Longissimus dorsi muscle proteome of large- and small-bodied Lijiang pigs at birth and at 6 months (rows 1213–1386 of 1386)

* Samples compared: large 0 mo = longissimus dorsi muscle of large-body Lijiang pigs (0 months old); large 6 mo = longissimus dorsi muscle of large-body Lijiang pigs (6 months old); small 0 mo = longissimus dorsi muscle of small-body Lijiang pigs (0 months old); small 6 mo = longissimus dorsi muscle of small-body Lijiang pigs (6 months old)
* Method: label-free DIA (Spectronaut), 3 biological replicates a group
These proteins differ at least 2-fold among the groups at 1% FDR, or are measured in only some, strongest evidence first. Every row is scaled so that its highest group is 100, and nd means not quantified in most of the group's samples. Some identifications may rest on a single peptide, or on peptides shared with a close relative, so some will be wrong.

* coiled-coil and C2 domain containing 1A (CC2D1A) [ENSSSCP00000014630.3] | large 0 mo = 44, large 6 mo = 62, small 0 mo = 52, small 6 mo = 100
* mitotic arrest deficient 1 like 1 (MAD1L1) [ENSSSCP00000058115.2] | large 0 mo = 100, large 6 mo = 55, small 0 mo = 78, small 6 mo = 48
* SH2 domain containing 3C (SH2D3C) [ENSSSCP00000037843.2] | large 0 mo = 46, large 6 mo = 94, small 0 mo = 53, small 6 mo = 100
* zyg-11 related cell cycle regulator (ZER1) [ENSSSCP00000006063.2] | large 0 mo = 44, large 6 mo = 82, small 0 mo = 57, small 6 mo = 100
* mitochondrially encoded cytochrome c oxidase II (COX2) [ENSSSCP00000019138.1] | large 0 mo = 50, large 6 mo = 44, small 0 mo = 100, small 6 mo = 44
* ATP5PO [ENSSSCP00000012823.3] | large 0 mo = 48, large 6 mo = 93, small 0 mo = 100, small 6 mo = 100
* scavenger receptor class B member 2 (SCARB2) [ENSSSCP00000009582.2] | large 0 mo = 73, large 6 mo = 41, small 0 mo = 100, small 6 mo = 68
* BCAS2 pre-mRNA processing factor (BCAS2) [ENSSSCP00000081244.1] | large 0 mo = 100, large 6 mo = 49, small 0 mo = 93, small 6 mo = 52
* SEC61 translocon subunit alpha 1 (SEC61A1) [ENSSSCP00000021941.3] | large 0 mo = 100, large 6 mo = 52, small 0 mo = 87, small 6 mo = 44
* solute carrier family 41 member 3 (SLC41A3) [ENSSSCP00000001995.4] | large 0 mo = 45, large 6 mo = 95, small 0 mo = 50, small 6 mo = 100
* GRB2 associated binding protein 1 (GAB1) [ENSSSCP00000029177.3] | large 0 mo = 65, large 6 mo = 92, small 0 mo = 44, small 6 mo = 100
* elastin microfibril interfacer 1 (EMILIN1) [ENSSSCP00000009122.5] | large 0 mo = 100, large 6 mo = 47, small 0 mo = 74, small 6 mo = 43
* apolipoprotein H (APOH) [ENSSSCP00000028834.2] | large 0 mo = 84, large 6 mo = 100, small 0 mo = 44, small 6 mo = 51
* scaffold attachment factor B2 (SAFB2) [ENSSSCP00000035750.1] | large 0 mo = 43, large 6 mo = nd, small 0 mo = 56, small 6 mo = 100
* collagen type VI alpha 2 chain (COL6A2) [ENSSSCP00000026262.4] | large 0 mo = 90, large 6 mo = 43, small 0 mo = 100, small 6 mo = 41
* SERPINA1 [ENSSSCP00000002681.3] | large 0 mo = 100, large 6 mo = 53, small 0 mo = 51, small 6 mo = 40
* inositol 1,4,5-trisphosphate receptor type 1 (ITPR1) [ENSSSCP00000035364.3] | large 0 mo = 54, large 6 mo = 100, small 0 mo = 43, small 6 mo = 72
* acyl-CoA dehydrogenase short chain (ACADS) [ENSSSCP00000010581.3] | large 0 mo = 43, large 6 mo = 82, small 0 mo = 74, small 6 mo = 100
* BAG cochaperone 3 (BAG3) [ENSSSCP00000011385.4] | large 0 mo = 47, large 6 mo = 70, small 0 mo = 41, small 6 mo = 100
* monoamine oxidase B (MAOB) [ENSSSCP00000022462.4] | large 0 mo = 48, large 6 mo = 93, small 0 mo = 47, small 6 mo = 100
* unc-45 myosin chaperone B (UNC45B) [ENSSSCP00000049862.3] | large 0 mo = 46, large 6 mo = 73, small 0 mo = 52, small 6 mo = 100
* thioredoxin related transmembrane protein 2 (TMX2) [ENSSSCP00000014006.4] | large 0 mo = 45, large 6 mo = 78, small 0 mo = 61, small 6 mo = 100
* protein kinase AMP-activated non-catalytic subunit beta 2 (PRKAB2) [ENSSSCP00000033953.2] | large 0 mo = 49, large 6 mo = 100, small 0 mo = 54, small 6 mo = 84
* ral transcription factor IIi (GTF2I) [ENSSSCP00000008247.3] | large 0 mo = 99, large 6 mo = 45, small 0 mo = 100, small 6 mo = 60
* small muscle protein X-linked (SMPX) [ENSSSCP00000046859.2] | large 0 mo = 47, large 6 mo = 100, small 0 mo = 55, small 6 mo = 58
* methylmalonyl-CoA epimerase (MCEE) [ENSSSCP00000035852.3] | large 0 mo = 64, large 6 mo = 64, small 0 mo = 100, small 6 mo = 46
* DR1 associated protein 1 (DRAP1) [ENSSSCP00000013786.3] | large 0 mo = 88, large 6 mo = 45, small 0 mo = 100, small 6 mo = 56
* ENSSSCP00000048794.1 | large 0 mo = 100, large 6 mo = 45, small 0 mo = 86, small 6 mo = 49
* kinesin family member 3A (KIF3A) [ENSSSCP00000015194.4] | large 0 mo = 42, large 6 mo = 100, small 0 mo = 47, small 6 mo = 77
* protein kinase C and casein kinase substrate in neurons 2 (PACSIN2) [ENSSSCP00000037679.2] | large 0 mo = 86, large 6 mo = 48, small 0 mo = 100, small 6 mo = 56
* peptidylprolyl isomerase D (PPID) [ENSSSCP00000009470.2] | large 0 mo = 50, large 6 mo = 74, small 0 mo = 41, small 6 mo = 100
* tyrosine 3-monooxygenase/tryptophan 5-monooxygenase activation protein beta (YWHAB) [ENSSSCP00000007864.3] | large 0 mo = 100, large 6 mo = 48, small 0 mo = 75, small 6 mo = 59
* malic enzyme 3 (ME3) [ENSSSCP00000015839.3] | large 0 mo = 46, large 6 mo = 50, small 0 mo = 100, small 6 mo = 47
* ubiquitin fold modifier 1 (UFM1) [ENSSSCP00000076973.1] | large 0 mo = 59, large 6 mo = 74, small 0 mo = 49, small 6 mo = 100
* EGF containing fibulin extracellular matrix protein 1 (EFEMP1) [ENSSSCP00000045813.3] | large 0 mo = 99, large 6 mo = 82, small 0 mo = 100, small 6 mo = 42
* synemin (ENSSSCP00000051507.2) | large 0 mo = 48, large 6 mo = 83, small 0 mo = 54, small 6 mo = 100
* minichromosome maintenance complex component 7 (MCM7) [ENSSSCP00000050669.1] | large 0 mo = 100, large 6 mo = 41, small 0 mo = 91, small 6 mo = 56
* holocytochrome c synthase (HCCS) [ENSSSCP00000012890.3] | large 0 mo = 100, large 6 mo = 58, small 0 mo = 71, small 6 mo = 45
* mitochondrially encoded cytochrome b (CYTB) [ENSSSCP00000019147.3] | large 0 mo = 72, large 6 mo = 43, small 0 mo = 100, small 6 mo = 49
* PALM2-AKAP2 fusion (PALM2AKAP2) [ENSSSCP00000038567.2] | large 0 mo = 100, large 6 mo = 47, small 0 mo = 88, small 6 mo = 58
* ENSSSCP00000063689.1 | large 0 mo = 49, large 6 mo = 100, small 0 mo = 55, small 6 mo = 84
* actin related protein 2/3 complex subunit 5 (ARPC5) [ENSSSCP00000016496.3] | large 0 mo = 100, large 6 mo = 48, small 0 mo = 74, small 6 mo = 49
* ENSSSCP00000039905.1 | large 0 mo = 43, large 6 mo = 100, small 0 mo = 63, small 6 mo = 85
* copper chaperone for superoxide dismutase (CCS) [ENSSSCP00000031496.2] | large 0 mo = 60, large 6 mo = 70, small 0 mo = 50, small 6 mo = 100
* electron transfer flavoprotein dehydrogenase (ETFDH) [ENSSSCP00000058340.2] | large 0 mo = 94, large 6 mo = 48, small 0 mo = 100, small 6 mo = 61
* karyopherin subunit alpha 3 (KPNA3) [ENSSSCP00000027203.2] | large 0 mo = 48, large 6 mo = 93, small 0 mo = 58, small 6 mo = 100
* tropomodulin 2 (TMOD2) [ENSSSCP00000037063.1] | large 0 mo = 100, large 6 mo = 76, small 0 mo = 99, small 6 mo = 43
* KH-type splicing regulatory protein (KHSRP) [ENSSSCP00000036543.1] | large 0 mo = 100, large 6 mo = 44, small 0 mo = 82, small 6 mo = 53
* cytochrome b-245 chaperone 1 (CYBC1) [ENSSSCP00000018144.2] | large 0 mo = 49, large 6 mo = 100, small 0 mo = 51, small 6 mo = 84
* short chain dehydrogenase/reductase family 39U member 1 (SDR39U1) [ENSSSCP00000040584.1] | large 0 mo = 48, large 6 mo = 100, small 0 mo = 94, small 6 mo = 93
* IK cytokine (IK) [ENSSSCP00000042528.3] | large 0 mo = 100, large 6 mo = 42, small 0 mo = 98, small 6 mo = 49
* exosome component 4 (EXOSC4) [ENSSSCP00000006334.2] | large 0 mo = 100, large 6 mo = 48, small 0 mo = 97, small 6 mo = 50
* transmembrane protein 205 (TMEM205) [ENSSSCP00000014476.2] | large 0 mo = 100, large 6 mo = 85, small 0 mo = 41, small 6 mo = 43
* PDS5 cohesin associated factor A (PDS5A) [ENSSSCP00000057542.1] | large 0 mo = 100, large 6 mo = 47, small 0 mo = 86, small 6 mo = 68
* SEC31 homolog A, COPII coat complex component (SEC31A) [ENSSSCP00000009858.4] | large 0 mo = 100, large 6 mo = 54, small 0 mo = 77, small 6 mo = 48
* junction plakoglobin (JUP) [ENSSSCP00000018469.2] | large 0 mo = 100, large 6 mo = 42, small 0 mo = 96, small 6 mo = 47
* vitamin K epoxide reductase complex subunit 1 like 1 (VKORC1L1) [ENSSSCP00000069894.1] | large 0 mo = 45, large 6 mo = 100, small 0 mo = 49, small 6 mo = 81
* transketolase (TKT) [ENSSSCP00000026108.3] | large 0 mo = 89, large 6 mo = 100, small 0 mo = 83, small 6 mo = 45
* ring finger protein 170 (RNF170) [ENSSSCP00000055094.1] | large 0 mo = 71, large 6 mo = 100, small 0 mo = 47, small 6 mo = 80
* NADH-ubiquinone oxidoreductase chain 3 (MT-ND3) [O79880] | large 0 mo = 100, large 6 mo = 61, small 0 mo = 90, small 6 mo = 43
* HD domain containing 2 (HDDC2) [ENSSSCP00000004562.2] | large 0 mo = 100, large 6 mo = 45, small 0 mo = 87, small 6 mo = 50
* LSM14A mRNA processing body assembly factor (LSM14A) [ENSSSCP00000055827.1] | large 0 mo = 100, large 6 mo = 41, small 0 mo = 60, small 6 mo = 42
* inter-alpha-trypsin inhibitor heavy chain 3 (ITIH3) [ENSSSCP00000012202.5] | large 0 mo = 100, large 6 mo = 67, small 0 mo = 81, small 6 mo = 43
* selenoprotein O (SELENOO) [ENSSSCP00000001041.5] | large 0 mo = 50, large 6 mo = 87, small 0 mo = 49, small 6 mo = 100
* spectrin repeat containing nuclear envelope protein 2 (SYNE2) [ENSSSCP00000005492.3] | large 0 mo = 48, large 6 mo = 82, small 0 mo = 50, small 6 mo = 100
* cytochrome c oxidase assembly homolog COX15 (COX15) [ENSSSCP00000011231.5] | large 0 mo = 100, large 6 mo = 43, small 0 mo = 86, small 6 mo = 60
* transmembrane and coiled-coil domain family 1 (TMCC1) [ENSSSCP00000055581.1] | large 0 mo = 44, large 6 mo = 100, small 0 mo = 48, small 6 mo = 97
* electron transfer flavoprotein subunit alpha (ETFA) [ENSSSCP00000067929.1] | large 0 mo = 52, large 6 mo = 50, small 0 mo = 100, small 6 mo = 50
* kelch repeat and BTB domain containing 11 (KBTBD11) [ENSSSCP00000026979.3] | large 0 mo = 100, large 6 mo = 42, small 0 mo = 85, small 6 mo = nd
* WASH complex subunit 4 (WASHC4) [ENSSSCP00000000894.4] | large 0 mo = 95, large 6 mo = 49, small 0 mo = 100, small 6 mo = 64
* perilipin 3 (PLIN3) [ENSSSCP00000031421.2] | large 0 mo = 100, large 6 mo = 52, small 0 mo = 80, small 6 mo = 48
* aldehyde dehydrogenase 4 family member A1 (ALDH4A1) [ENSSSCP00000025588.3] | large 0 mo = 49, large 6 mo = 100, small 0 mo = 78, small 6 mo = 53
* protein inhibitor of activated STAT 2 (PIAS2) [ENSSSCP00000032269.1] | large 0 mo = 45, large 6 mo = 93, small 0 mo = 50, small 6 mo = 100
* karyopherin subunit alpha 5 (KPNA5) [ENSSSCP00000004603.3] | large 0 mo = 50, large 6 mo = 100, small 0 mo = 45, small 6 mo = 86
* myotrophin (MTPN) [ENSSSCP00000080416.1] | large 0 mo = 43, large 6 mo = 65, small 0 mo = 47, small 6 mo = 100
* LanC like 2 (LANCL2) [ENSSSCP00000046065.1] | large 0 mo = 52, large 6 mo = 69, small 0 mo = 48, small 6 mo = 100
* mitochondrial ribosomal protein L43 (MRPL43) [ENSSSCP00000064040.2] | large 0 mo = 74, large 6 mo = 56, small 0 mo = 100, small 6 mo = 46
* capping actin protein, gelsolin like (CAPG) [ENSSSCP00000052325.2] | large 0 mo = 100, large 6 mo = 53, small 0 mo = 66, small 6 mo = 43
* solute carrier family 25 member 11 (SLC25A11) [ENSSSCP00000045513.1] | large 0 mo = 75, large 6 mo = 50, small 0 mo = 100, small 6 mo = 52
* G protein subunit gamma 7 (GNG7) [ENSSSCP00000077048.1] | large 0 mo = 45, large 6 mo = 89, small 0 mo = 59, small 6 mo = 100
* mitochondrial ribosomal protein L45 (MRPL45) [ENSSSCP00000023219.2] | large 0 mo = 87, large 6 mo = 48, small 0 mo = 100, small 6 mo = 61
* CD93 molecule (CD93) [ENSSSCP00000007579.3] | large 0 mo = 100, large 6 mo = 53, small 0 mo = 84, small 6 mo = 49
* tenascin C (TNC) [ENSSSCP00000005891.5] | large 0 mo = 49, large 6 mo = 41, small 0 mo = 100, small 6 mo = nd
* odr-4 GPCR localization factor homolog (ODR4) [ENSSSCP00000016516.3] | large 0 mo = 73, large 6 mo = 100, small 0 mo = 49, small 6 mo = 100
* mitogen-activated protein kinase 1 interacting protein 1 like (MAPK1IP1L) [ENSSSCP00000005433.2] | large 0 mo = 100, large 6 mo = 49, small 0 mo = 71, small 6 mo = 45
* pseudouridine synthase 1 (PUS1) [ENSSSCP00000051131.1] | large 0 mo = 100, large 6 mo = nd, small 0 mo = 86, small 6 mo = 42
* prolyl endopeptidase like (PREPL) [ENSSSCP00000009016.3] | large 0 mo = 100, large 6 mo = 51, small 0 mo = 55, small 6 mo = 50
* annexin A2 (ANXA2) [ENSSSCP00000028443.1] | large 0 mo = 100, large 6 mo = 57, small 0 mo = 69, small 6 mo = 45
* proteasome 26S subunit, non-ATPase 8 (PSMD8) [ENSSSCP00000051430.1] | large 0 mo = 49, large 6 mo = 71, small 0 mo = 47, small 6 mo = 100
* ENSSSCP00000058333.1 | large 0 mo = 100, large 6 mo = 46, small 0 mo = 90, small 6 mo = 43
* cytochrome c1 (CYC1) [ENSSSCP00000049531.1] | large 0 mo = 70, large 6 mo = 48, small 0 mo = 100, small 6 mo = 59
* ezrin (EZR) [ENSSSCP00000004385.5] | large 0 mo = 100, large 6 mo = 44, small 0 mo = 77, small 6 mo = 63
* centrin 3 (CETN3) [ENSSSCP00000015048.3] | large 0 mo = 44, large 6 mo = nd, small 0 mo = 49, small 6 mo = 100
* SWI/SNF related, matrix associated, actin dependent regulator of chromatin subfamily c member 2 (SMARCC2) [ENSSSCP00000000404.3] | large 0 mo = 100, large 6 mo = 51, small 0 mo = 82, small 6 mo = 48
* Tax1 binding protein 3 (TAX1BP3) [ENSSSCP00000018925.2] | large 0 mo = 100, large 6 mo = 49, small 0 mo = 75, small 6 mo = 45
* actinin alpha 2 (ACTN2) [ENSSSCP00000010818.2] | large 0 mo = 45, large 6 mo = 100, small 0 mo = 57, small 6 mo = 83
* Tubulin beta chain (TUBB) [Q767L7] | large 0 mo = 100, large 6 mo = 65, small 0 mo = 77, small 6 mo = 46
* alkB homolog 5, RNA demethylase (ALKBH5) [ENSSSCP00000038766.1] | large 0 mo = 86, large 6 mo = 43, small 0 mo = 100, small 6 mo = 63
* growth factor, augmenter of liver reration (GFER) [ENSSSCP00000008580.3] | large 0 mo = 100, large 6 mo = 50, small 0 mo = 78, small 6 mo = 59
* cyclase associated actin cytoskeleton regulatory protein 2 (CAP2) [ENSSSCP00000001139.3] | large 0 mo = 46, large 6 mo = 100, small 0 mo = 49, small 6 mo = 62
* versican (VCAN) [ENSSSCP00000015031.3] | large 0 mo = 100, large 6 mo = 68, small 0 mo = 68, small 6 mo = 44
* proline rich coiled-coil 1 (PRRC1) [ENSSSCP00000015161.3] | large 0 mo = 100, large 6 mo = 49, small 0 mo = 89, small 6 mo = 56
* ENSSSCP00000053347.2 | large 0 mo = 57, large 6 mo = 77, small 0 mo = 46, small 6 mo = 100
* charged multivesicular body protein 7 (CHMP7) [ENSSSCP00000041913.3] | large 0 mo = 44, large 6 mo = 100, small 0 mo = 60, small 6 mo = 71
* annexin A1 (ANXA1) [ENSSSCP00000005658.3] | large 0 mo = 90, large 6 mo = 100, small 0 mo = 49, small 6 mo = 51
* ubiquitin protein ligase E3 component n-recognin 1 (UBR1) [ENSSSCP00000033649.1] | large 0 mo = 47, large 6 mo = 76, small 0 mo = 54, small 6 mo = 100
* ankyrin repeat and MYND domain containing 2 (ANKMY2) [ENSSSCP00000016289.3] | large 0 mo = 50, large 6 mo = 100, small 0 mo = 61, small 6 mo = 91
* ENSSSCP00000055026.2 | large 0 mo = 92, large 6 mo = 95, small 0 mo = 50, small 6 mo = 100
* branched chain amino acid transaminase 2 (BCAT2) [ENSSSCP00000003396.5] | large 0 mo = 50, large 6 mo = 100, small 0 mo = 66, small 6 mo = 63
* proline rich basic protein 1 (PROB1) [ENSSSCP00000015262.2] | large 0 mo = 49, large 6 mo = 100, small 0 mo = 63, small 6 mo = 81
* adenylate kinase 4 (ENSSSCP00000035829.1) | large 0 mo = 49, large 6 mo = 100, small 0 mo = 81, small 6 mo = 48
* ariadne RBR E3 ubiquitin protein ligase 2 (ARIH2) [ENSSSCP00000012120.4] | large 0 mo = 53, large 6 mo = 100, small 0 mo = 48, small 6 mo = 67
* anoctamin 10 (ANO10) [ENSSSCP00000012043.4] | large 0 mo = 72, large 6 mo = 100, small 0 mo = 45, small 6 mo = 96
* DEAD-box helicase 46 (DDX46) [ENSSSCP00000026552.2] | large 0 mo = 100, large 6 mo = nd, small 0 mo = 88, small 6 mo = 47
* membrane metalloendopeptidase (MME) [ENSSSCP00000029338.4] | large 0 mo = 100, large 6 mo = 49, small 0 mo = 60, small 6 mo = 69
* myeloid derived growth factor (MYDGF) [ENSSSCP00000036490.1] | large 0 mo = 100, large 6 mo = 58, small 0 mo = 69, small 6 mo = 50
* protein O-fucosyltransferase 1 (POFUT1) [ENSSSCP00000007712.2] | large 0 mo = 96, large 6 mo = 65, small 0 mo = 100, small 6 mo = 49
* syntrophin beta 1 (SNTB1) [ENSSSCP00000006402.3] | large 0 mo = 49, large 6 mo = 53, small 0 mo = 51, small 6 mo = 100
* distal membrane arm assembly component 1 (DMAC1) [ENSSSCP00000005586.3] | large 0 mo = 31, large 6 mo = nd, small 0 mo = 100, small 6 mo = nd
* retinol binding protein 1 (RBP1) [ENSSSCP00000079482.1] | large 0 mo = 100, large 6 mo = 46, small 0 mo = 55, small 6 mo = nd
* heteroous nuclear ribonucleoprotein D (HNRNPD) [ENSSSCP00000009863.3] | large 0 mo = 100, large 6 mo = 49, small 0 mo = 97, small 6 mo = 53
* mitofusin 1 (MFN1) [ENSSSCP00000038468.1] | large 0 mo = 88, large 6 mo = 48, small 0 mo = 100, small 6 mo = 96
* ubiquitin specific peptidase 39 (USP39) [ENSSSCP00000071597.1] | large 0 mo = 100, large 6 mo = 46, small 0 mo = 94, small 6 mo = 57
* myeloid leukemia factor 1 (MLF1) [ENSSSCP00000066047.1] | large 0 mo = 49, large 6 mo = 100, small 0 mo = 63, small 6 mo = 76
* ENSSSCP00000005359.4 | large 0 mo = 49, large 6 mo = 100, small 0 mo = 55, small 6 mo = 79
* Complement factor D (CFD) [P51779] | large 0 mo = 100, large 6 mo = 99, small 0 mo = 85, small 6 mo = 45
* armadillo repeat containing 10 (ARMC10) [ENSSSCP00000020280.3] | large 0 mo = 100, large 6 mo = 58, small 0 mo = 77, small 6 mo = 48
* ataxin 7 like 3B (ATXN7L3B) [ENSSSCP00000081060.1] | large 0 mo = 94, large 6 mo = 48, small 0 mo = 100, small 6 mo = nd
* pre-mRNA processing factor 6 (PRPF6) [ENSSSCP00000034664.1] | large 0 mo = 100, large 6 mo = 47, small 0 mo = 86, small 6 mo = 52
* splicing factor 3a subunit 2 (SF3A2) [ENSSSCP00000045301.1] | large 0 mo = 100, large 6 mo = 51, small 0 mo = 72, small 6 mo = 47
* actin binding LIM protein 1 (ABLIM1) [ENSSSCP00000011348.4] | large 0 mo = 100, large 6 mo = 49, small 0 mo = 70, small 6 mo = 51
* cleavage stimulation factor subunit 2 (CSTF2) [ENSSSCP00000022308.1] | large 0 mo = 100, large 6 mo = 50, small 0 mo = 97, small 6 mo = 58
* metabolism of cobalamin associated B (MMAB) [ENSSSCP00000010599.4] | large 0 mo = 100, large 6 mo = 59, small 0 mo = 97, small 6 mo = 48
* methionine sulfoxide reductase A (MSRA) [ENSSSCP00000010343.3] | large 0 mo = 57, large 6 mo = 76, small 0 mo = 100, small 6 mo = 46
* EKC/KEOPS complex subunit GON7 (GON7) [P0C8B5] | large 0 mo = 88, large 6 mo = 48, small 0 mo = 100, small 6 mo = 54
* DnaJ heat shock protein family (Hsp40) member C17 (DNAJC17) [ENSSSCP00000005134.3] | large 0 mo = 100, large 6 mo = 50, small 0 mo = 82, small 6 mo = 48
* receptor accessory protein 5 (REEP5) [ENSSSCP00000027111.1] | large 0 mo = 49, large 6 mo = 100, small 0 mo = 65, small 6 mo = 81
* CUGBP Elav-like family member 2 (ENSSSCP00000036848.3) | large 0 mo = 100, large 6 mo = 58, small 0 mo = 78, small 6 mo = 50
* phosphoinositide-3-kinase regulatory subunit 1 (PIK3R1) [ENSSSCP00000030884.2] | large 0 mo = 50, large 6 mo = 64, small 0 mo = 47, small 6 mo = 100
* peroxiredoxin 5 (PRDX5) [ENSSSCP00000071268.1] | large 0 mo = 100, large 6 mo = 72, small 0 mo = 79, small 6 mo = 46
* immunoglobulin superfamily member 1 (IGSF1) [ENSSSCP00000029317.4] | large 0 mo = 100, large 6 mo = nd, small 0 mo = 43, small 6 mo = nd
* transmembrane 9 superfamily member 4 (TM9SF4) [ENSSSCP00000059036.1] | large 0 mo = 100, large 6 mo = 49, small 0 mo = 97, small 6 mo = nd
* G protein subunit beta 2 (GNB2) [ENSSSCP00000008190.3] | large 0 mo = 100, large 6 mo = 49, small 0 mo = 61, small 6 mo = 57
* diphthamide biosynthesis 5 (DPH5) [ENSSSCP00000080610.1] | large 0 mo = 82, large 6 mo = 48, small 0 mo = 100, small 6 mo = 58
* dual specificity tyrosine phosphorylation regulated kinase 1A (DYRK1A) [ENSSSCP00000020815.2] | large 0 mo = 100, large 6 mo = nd, small 0 mo = 99, small 6 mo = 47
* collagen type IV alpha 2 chain (COL4A2) [ENSSSCP00000010191.3] | large 0 mo = 100, large 6 mo = 47, small 0 mo = 92, small 6 mo = 78
* elongator acetyltransferase complex subunit 3 (ELP3) [ENSSSCP00000010332.4] | large 0 mo = 100, large 6 mo = 72, small 0 mo = 89, small 6 mo = 48
* histone deacetylase 2 (HDAC2) [ENSSSCP00000004781.3] | large 0 mo = 100, large 6 mo = 48, small 0 mo = 72, small 6 mo = 57
* Small ubiquitin-related modifier 2 (SUMO2) [P61958] | large 0 mo = 100, large 6 mo = 61, small 0 mo = 83, small 6 mo = 48
* transforming growth factor beta induced (TGFBI) [ENSSSCP00000069632.1] | large 0 mo = 100, large 6 mo = 48, small 0 mo = 87, small 6 mo = 58
* prolylcarboxypeptidase (PRCP) [ENSSSCP00000015820.3] | large 0 mo = 100, large 6 mo = 65, small 0 mo = 58, small 6 mo = 49
* cysteine rich protein 2 (CRIP2) [ENSSSCP00000060786.2] | large 0 mo = 100, large 6 mo = 50, small 0 mo = 87, small 6 mo = 53
* Whey acidic protein (WAP) [O46655] | large 0 mo = 27, large 6 mo = nd, small 0 mo = 100, small 6 mo = nd
* testis expressed 264, ER-phagy receptor (TEX264) [ENSSSCP00000012176.4] | large 0 mo = 54, large 6 mo = 100, small 0 mo = 48, small 6 mo = 65
* neuropilin 1 (NRP1) [ENSSSCP00000011839.4] | large 0 mo = 100, large 6 mo = 48, small 0 mo = 97, small 6 mo = 67
* collagen type V alpha 3 chain (COL5A3) [ENSSSCP00000014530.4] | large 0 mo = 48, large 6 mo = 100, small 0 mo = 54, small 6 mo = 98
* Tropomyosin alpha-4 chain (TPM4) [P67937] | large 0 mo = 100, large 6 mo = 63, small 0 mo = 94, small 6 mo = 48
* ubiquitin conjugating enzyme E2 B (UBE2B) [ENSSSCP00000045101.1] | large 0 mo = 49, large 6 mo = 100, small 0 mo = 68, small 6 mo = 95
* cell division cycle 37 like 1, HSP90 cochaperone (CDC37L1) [ENSSSCP00000005610.3] | large 0 mo = 50, large 6 mo = 100, small 0 mo = 58, small 6 mo = 91
* collagen type XI alpha 2 chain (COL11A2) [ENSSSCP00000001598.3] | large 0 mo = 42, large 6 mo = nd, small 0 mo = 100, small 6 mo = nd
* epithelial membrane protein 3 (EMP3) [ENSSSCP00000023856.1] | large 0 mo = 100, large 6 mo = nd, small 0 mo = 50, small 6 mo = nd
* tenomodulin (TNMD) [ENSSSCP00000013275.2] | large 0 mo = 29, large 6 mo = 39, small 0 mo = 100, small 6 mo = nd
* delta like non-canonical Notch ligand 1 (DLK1) [ENSSSCP00000047984.2] | large 0 mo = 100, large 6 mo = nd, small 0 mo = 33, small 6 mo = nd
* DNL-type zinc finger (DNLZ) [ENSSSCP00000048811.1] | large 0 mo = 40, large 6 mo = nd, small 0 mo = 100, small 6 mo = nd
* Matrix Gla protein (MGP) [Q8MJ39] | large 0 mo = 33, large 6 mo = nd, small 0 mo = 100, small 6 mo = nd
* migration and invasion enhancer 1 (MIEN1) [ENSSSCP00000018544.3] | large 0 mo = 100, large 6 mo = nd, small 0 mo = 48, small 6 mo = nd
* pyruvate dehydrogenase kinase 3 (PDK3) [ENSSSCP00000029656.3] | large 0 mo = 100, large 6 mo = nd, small 0 mo = 56, small 6 mo = nd
* myelin expression factor 2 (MYEF2) [ENSSSCP00000053856.2] | large 0 mo = 100, large 6 mo = nd, small 0 mo = 65, small 6 mo = nd
* myosin binding protein C3 (MYBPC3) [ENSSSCP00000064197.2] | large 0 mo = nd, large 6 mo = 100, small 0 mo = nd, small 6 mo = 63
* ENSSSCP00000036993.1 | large 0 mo = 69, large 6 mo = nd, small 0 mo = 100, small 6 mo = nd
* calcium voltage-gated channel subunit alpha1 D (CACNA1D) [ENSSSCP00000060350.1] | large 0 mo = nd, large 6 mo = 81, small 0 mo = nd, small 6 mo = 100
* DEAD-box helicase 24 (DDX24) [ENSSSCP00000002673.3] | large 0 mo = 86, large 6 mo = nd, small 0 mo = 100, small 6 mo = nd
* translational activator of cytochrome c oxidase I (TACO1) [ENSSSCP00000048588.2] | large 0 mo = 100, large 6 mo = nd, small 0 mo = 91, small 6 mo = nd
* CDK5 regulatory subunit associated protein 1 (CDK5RAP1) [ENSSSCP00000007736.3] | large 0 mo = 100, large 6 mo = nd, small 0 mo = 98, small 6 mo = nd